## Proteins of rat colon in health, TNBS-induced colitis and after LD4 photodynamic therapy

Colitis was induced in rats with 2,4,6-trinitrobenzene sulfonic acid (TNBS), a hapten whose rectal instillation triggers an immune response and ulcerating inflammation of the colon, used as a model of ulcerative colitis. One group of colitic rats was then treated with photodynamic therapy using LD4, a new photosensitizer that produces reactive oxygen species when activated by light. Whole colon tissue from healthy, untreated colitic and treated colitic rats was compared.

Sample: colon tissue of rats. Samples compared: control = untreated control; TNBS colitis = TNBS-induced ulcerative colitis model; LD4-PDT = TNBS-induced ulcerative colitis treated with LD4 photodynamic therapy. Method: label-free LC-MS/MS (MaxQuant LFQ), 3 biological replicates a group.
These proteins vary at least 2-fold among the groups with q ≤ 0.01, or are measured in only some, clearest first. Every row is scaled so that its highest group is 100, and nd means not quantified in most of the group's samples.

Gene	Protein	control	TNBS colitis	LD4-PDT
Rnase3	Eosinophil cationic protein	13	100	31
Pigr	Polymeric immunoglobulin receptor	24	100	51
Gpx3	Glutathione peroxidase 3	100	30	84
Lgmn	Legumain	32	100	60
Cdv3	Protein CDV3 homolog	34	52	100
Gapdh	Glyceraldehyde-3-phosphate dehydrogenase	91	43	100
Fabp5	Fatty acid-binding protein 5	50	43	100

Eosinophil cationic protein (Rnase3), the polymeric immunoglobulin receptor (Pigr) and the lysosomal protease legumain are all highest in untreated colitis and intermediate after treatment, in line with eosinophil and macrophage infiltration and an epithelial mucosal-immune response. Extracellular glutathione peroxidase 3 follows the opposite pattern, lowest in colitis. Because whole colon was sampled, some differences likely reflect shifts in the mix of cell types in inflamed tissue rather than changes within any one cell type.